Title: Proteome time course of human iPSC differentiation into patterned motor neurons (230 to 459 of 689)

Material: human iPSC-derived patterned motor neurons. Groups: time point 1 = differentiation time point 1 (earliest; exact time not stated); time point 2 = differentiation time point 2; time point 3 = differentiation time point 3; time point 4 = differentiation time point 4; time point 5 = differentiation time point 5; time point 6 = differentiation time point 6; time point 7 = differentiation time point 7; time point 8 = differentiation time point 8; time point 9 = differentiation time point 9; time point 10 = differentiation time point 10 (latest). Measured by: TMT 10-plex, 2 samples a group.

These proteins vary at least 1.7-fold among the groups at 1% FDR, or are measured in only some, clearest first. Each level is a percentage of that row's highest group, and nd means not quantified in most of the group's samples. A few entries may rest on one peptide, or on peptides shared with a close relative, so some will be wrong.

symbol	time point 1	time point 2	time point 3	time point 4	time point 5	time point 6	time point 7	time point 8	time point 9	time point 10
FAHD1	30	45	50	55	79	85	81	88	96	100
RPL18	76	100	59	55	53	38	40	38	33	34
BIN1	17	23	31	44	52	63	84	64	100	87
MCM6	79	100	88	71	42	47	47	35	38	34
EDIL3	28	26	21	17	40	33	43	60	96	100
PRIM2	100	85	81	56	35	36	19	34	29	29
RPL15	76	100	65	64	53	41	37	39	32	34
DDX21	100	79	56	36	30	32	33	32	35	28
RPL37A	74	100	65	60	48	38	36	40	36	34
PRKAR2A	26	31	32	38	62	63	68	88	89	100
TSPAN3	22	30	47	66	85	59	57	74	86	100
RPS4X	87	100	69	70	60	43	40	38	39	36
TOLLIP	27	32	50	55	62	58	62	87	73	100
TCEAL5	23	25	34	38	57	82	90	98	100	100
RCC2	81	100	53	55	51	50	39	35	34	29
RPS24	85	100	73	63	48	43	40	39	36	36
CPE	21	21	34	44	80	67	72	89	88	100
H1-0	17	32	28	49	81	75	100	85	62	53
IQGAP1	100	72	55	52	48	38	40	38	40	36
NAPG	29	36	32	41	58	67	74	84	86	100
ATP6V1H	27	60	42	49	64	73	90	74	100	96
BRSK2	22	29	42	60	88	69	72	72	76	100
RPS16	77	100	70	65	61	43	39	38	32	32
MACROH2A1	35	41	73	86	98	91	96	94	100	82
ZC2HC1A	20	28	34	43	64	64	76	88	100	97
BRIX1	100	63	50	44	38	33	30	32	25	29
ARL8A	23	28	35	33	46	50	53	75	89	100
RBBP9	26	28	44	59	90	65	67	83	76	100
GPC1	22	28	61	63	61	54	79	88	95	100
CIRBP	32	33	55	70	71	86	100	96	91	93
TOP2A	100	84	65	41	35	30	30	28	31	27
MCM2	97	100	94	76	42	43	43	33	35	34
SOX2	100	94	86	72	45	34	30	22	25	20
RNH1	43	32	60	78	100	60	67	85	76	94
MYEF2	36	38	43	61	84	100	100	94	100	90
ATP1B1	25	30	27	31	53	43	50	63	73	100
CBS	100	67	49	49	35	32	33	31	30	31
TERF2IP	25	30	31	55	72	91	100	74	85	67
STXBP2	100	94	55	44	34	44	31	28	28	24
SH3GL2	22	44	34	29	41	52	63	68	100	95
CGNL1	100	51	29	19	17	29	30	30	33	33
KIDINS220	28	26	32	34	51	39	53	73	80	100
FLNA	100	86	60	60	46	41	42	36	35	33
PPP1R9B	25	26	31	44	63	92	71	98	92	100
RPLP0	100	84	59	52	50	35	29	28	29	28
CLTB	27	30	32	37	57	68	80	77	91	100
RPL27	64	100	54	58	45	42	39	36	34	31
RTN3	22	37	33	43	60	76	78	80	100	85
LRPAP1	68	100	66	50	41	53	43	40	36	33
COX5A	49	100	54	38	37	40	33	32	34	27
CDH2	35	30	90	98	83	90	81	99	100	80
CAMKV	42	27	27	50	100	63	75	76	82	83
RRP15	99	100	68	49	36	41	35	28	32	24
PTPRS	29	27	48	47	51	55	58	83	93	100
SNCA	43	23	37	37	51	38	43	66	78	100
RNF13	23	26	24	28	30	55	86	57	100	77
CDK1	100	77	84	60	40	36	35	32	32	29
SLC25A12	18	24	36	26	27	47	100	60	77	83
RPL14	34	100	56	50	55	30	29	26	24	22
DSP	51	100	80	56	43	43	43	41	33	32
AKAP9	24	44	49	56	56	87	100	86	94	88
AGAP1	30	31	53	55	74	72	74	91	92	100
SUN2	29	38	61	55	56	87	100	80	94	100
LIN28A	78	100	76	61	49	50	43	40	41	37
SCPEP1	100	51	50	38	29	34	36	25	29	27
BCCIP	100	81	67	53	45	39	35	32	35	30
RPF2	74	100	72	57	49	51	46	40	36	29
TRIM2	26	53	37	51	72	61	69	91	91	100
CDKN1C	19	21	47	100	88	96	94	71	73	56
SNRPB2	100	68	60	47	46	30	28	20	19	19
PSME3	100	69	66	44	37	42	39	39	37	35
SYT1	22	20	19	35	65	54	54	74	82	100
TPM1	100	43	37	22	23	34	40	32	36	32
H4C1	100	55	61	48	63	43	44	41	35	28
ATP6V1B2	30	48	50	46	63	65	71	86	87	100
RPS9	100	77	63	50	46	29	27	31	27	28
MVK	23	38	53	60	74	66	77	65	77	100
RPS3A	74	100	70	66	56	45	42	40	40	39
BSG	100	78	68	48	42	28	32	27	28	31
BYSL	100	46	50	39	33	23	21	26	24	27
PPIC	100	83	48	28	33	26	29	27	27	20
DNAAF5	100	72	98	92	64	49	42	37	36	28
CRB2	22	29	100	96	73	59	63	61	52	60
RPS3	100	83	63	49	49	33	35	32	31	31
MLST8	19	34	42	37	39	53	75	64	100	73
KBTBD11	27	41	61	71	78	87	86	88	93	100
HMGCR	28	24	31	38	39	69	95	100	69	75
VRTN	100	87	49	23	20	31	36	38	35	31
MCM7	100	97	98	82	51	47	45	40	38	36
SEPTIN8	25	44	48	53	58	100	90	74	97	77
LSS	30	37	54	55	61	74	72	98	91	100
RPL34	72	100	53	54	47	37	43	35	34	27
CHMP2B	100	91	56	40	33	34	36	34	34	31
RPL11	74	100	66	54	49	43	37	38	34	34
NUDT3	27	26	35	44	59	48	53	76	71	100
KLC2	27	35	45	51	65	80	87	88	98	100
GAA	36	35	51	68	81	100	83	88	85	77
DLGAP4	31	37	50	68	97	81	95	86	100	93
PLPBP	32	66	66	86	100	80	74	76	81	76
GNB1	35	42	48	59	73	68	71	83	96	100
RPS23	52	100	47	49	43	44	41	37	37	32
RAB2B	24	27	36	43	58	55	58	72	79	100
PAK2	51	37	54	71	91	78	88	91	95	100
PPHLN1	100	81	74	65	55	43	41	42	34	39
RPS13	100	82	66	55	56	42	41	40	39	36
LYAR	100	82	56	42	29	39	35	35	32	33
RPL7	100	78	56	45	45	33	33	33	31	32
ATP6V0A1	26	28	33	34	48	40	48	64	77	100
PAFAH1B1	37	51	48	60	81	72	77	86	92	100
SLC16A1	99	100	60	53	37	44	27	26	27	27
PIP4K2B	25	27	36	39	77	55	61	68	81	100
RIF1	100	94	93	56	54	48	39	40	53	24
NEO1	23	24	43	45	47	38	57	75	96	100
PGM2L1	37	33	31	44	64	57	64	69	85	100
TCAF1	32	41	82	65	62	91	96	91	100	96
RPL23A	100	84	61	51	38	43	43	41	41	39
WDHD1	75	100	64	53	35	40	36	32	37	30
PPP3CA	21	39	42	42	50	61	60	73	86	100
ARHGAP21	25	37	48	57	67	67	84	84	100	81
RSL1D1	64	100	61	57	43	40	38	34	32	33
MSI1	29	35	50	94	100	81	66	65	54	53
PLGRKT	26	49	65	52	47	90	100	85	99	89
AK4	100	53	35	27	27	26	27	24	28	23
SMARCC2	33	46	62	76	91	100	97	99	91	86
SERPINB9	100	72	30	25	42	43	47	55	61	69
RPL36A	63	100	59	61	49	43	42	31	33	32
CORO1C	30	46	49	65	89	71	83	87	91	100
SERPINH1	59	100	89	51	37	43	34	32	35	33
CTSB	24	33	50	55	75	84	97	80	100	93
HIBADH	23	33	48	41	40	71	100	56	59	70
PSMF1	28	33	55	53	50	67	76	86	100	98
CBR4	30	27	44	39	37	100	86	91	88	79
SEC22B	45	33	51	67	82	63	78	82	88	100
RAB6B	28	25	41	41	55	58	63	82	80	100
MECP2	32	40	49	48	68	89	91	99	100	99
GABARAPL2	30	29	38	51	71	83	78	83	100	91
HDAC1	40	100	58	63	53	47	32	41	32	30
SLC39A6	38	23	69	66	72	100	78	75	82	75
MAN2A1	100	41	58	36	23	29	29	27	28	31
ATP1B3	100	46	53	39	37	36	35	42	42	45
MRPL14	26	35	51	33	24	57	69	100	61	85
HDGFL3	58	34	34	47	64	79	85	88	93	100
PTPN1	33	38	43	56	76	61	63	97	86	100
RPS6	37	100	53	56	47	42	42	37	37	34
GNAQ	23	29	33	39	55	57	60	100	67	99
NOLC1	100	87	56	51	41	40	38	34	31	31
YWHAG	50	34	42	48	72	74	88	86	100	100
HDAC6	32	39	55	76	100	76	90	83	80	88
HMGN3	26	68	56	83	79	100	82	67	57	47
NCL	100	72	54	54	43	49	46	33	30	27
IMPACT	56	80	100	69	55	49	47	30	39	25
PCYT2	31	24	40	42	47	67	75	78	91	100
ACOT7	41	47	44	47	66	64	69	82	98	100
RPL30	68	100	73	58	47	42	36	37	35	33
IRGQ	31	34	45	53	71	83	75	92	100	92
RPL32	78	100	64	60	45	48	47	39	41	35
GTF2E2	100	78	62	50	40	43	45	43	37	38
HSD17B4	73	100	63	50	45	44	40	38	37	36
NOVA2	34	40	53	64	76	100	93	100	88	92
TANC2	29	28	58	48	52	60	65	74	82	100
TPM2	100	39	45	32	27	37	33	27	24	25
CASK	48	37	52	68	85	68	73	82	94	100
RPS15	66	100	71	61	50	45	37	36	33	33
HSDL1	30	27	39	58	83	53	59	73	87	100
SUMO1	100	68	58	63	54	56	47	42	34	34
OPTN	33	36	32	36	54	68	84	87	100	99
CHCHD6	34	48	52	68	87	99	98	98	96	100
RABL2A	26	38	56	49	49	70	82	97	100	66
EPHX1	100	47	38	26	26	31	31	33	38	38
ACADM	33	41	57	64	71	100	98	74	95	69
PPM1F	32	41	54	77	100	90	82	89	72	80
QDPR	37	40	64	68	82	92	93	86	100	95
ZC3H15	100	68	62	55	40	42	45	39	36	32
EEF1D	100	87	87	76	64	50	49	48	42	46
RACK1	100	74	63	57	50	39	36	40	36	39
RPL3	71	100	60	68	53	51	47	40	40	37
RPL31	90	100	60	53	45	48	47	48	40	38
MDC1	25	67	87	78	70	94	100	92	79	71
PRKACA	34	29	37	49	85	53	61	77	84	100
HINT1	33	46	45	61	71	85	98	77	100	86
PSAT1	64	100	62	75	60	47	42	40	39	39
SARS1	45	55	46	67	87	75	85	96	96	100
RNF7	36	42	34	49	55	80	80	84	95	100
NPM1	70	100	66	56	41	54	47	36	37	35
PSIP1	100	68	59	43	38	44	42	42	38	40
ANK2	36	43	34	49	74	73	77	73	100	94
CADM4	27	26	51	42	36	53	64	76	73	100
ATP2B1	38	35	61	64	68	69	80	75	96	100
TARS1	100	72	49	47	42	42	41	48	41	48
TIMM8B	100	70	54	42	32	32	34	40	49	38
HAT1	97	96	100	75	64	41	37	44	43	32
RUFY2	38	28	48	50	80	74	76	96	87	100
EIF4G1	100	84	78	69	62	46	47	44	44	47
DGUOK	33	63	64	66	83	93	79	92	100	95
UCHL1	40	36	34	36	51	54	70	77	90	100
MVD	39	43	48	52	67	63	63	84	86	100
NLN	100	78	49	40	43	48	45	47	51	49
VAT1	45	49	51	60	85	72	81	86	99	100
RPS15A	100	89	66	58	58	43	43	33	37	32
RPL36	100	68	60	52	42	38	42	36	36	36
EBNA1BP2	67	100	66	60	48	54	50	42	39	37
CDC42BPB	37	42	45	51	61	64	73	81	87	100
CLIP1	31	46	58	63	63	82	100	85	90	96
TBC1D24	28	31	49	51	61	70	74	99	82	100
SCCPDH	38	30	38	48	74	68	100	83	87	90
MTHFD1	100	93	77	71	60	50	47	44	45	42
HECTD4	34	37	51	57	76	89	90	80	100	100
PVR	32	43	41	53	87	51	65	90	91	100
DYNC1LI2	41	59	48	64	100	83	81	84	95	99
MCM4	84	88	100	65	39	41	39	36	34	40
BTF3	100	75	54	45	32	48	46	31	35	29
RPS17	84	100	83	66	55	58	50	44	48	39
CAMK2D	29	63	80	86	100	80	71	85	97	90
NECAP1	28	33	30	36	70	61	73	95	87	100
EXOC1	37	86	74	89	98	97	100	77	94	87
TIPRL	27	35	50	64	76	78	85	92	100	89
GGH	37	53	90	94	97	100	80	86	86	96
UBQLN2	36	36	48	57	72	78	96	89	100	84
RSU1	100	42	44	32	33	35	32	33	28	29
FDFT1	38	37	58	79	100	70	84	93	85	94
RRAS2	100	47	42	34	35	34	34	37	33	39
DCTN1	40	53	59	73	90	83	85	87	91	100
MTA3	100	88	58	52	45	44	47	36	43	37
AASDHPPT	41	35	56	63	100	67	65	73	74	80
ASNS	81	100	49	47	32	48	54	54	57	58
TUBB4B	41	40	49	64	84	72	79	83	100	92
MAP2K4	37	33	56	63	68	69	81	99	93	100
RPRD1A	100	69	66	56	46	45	44	38	35	34
HELLS	100	70	97	45	34	40	44	41	44	45
G3BP1	100	65	77	53	41	49	44	44	41	42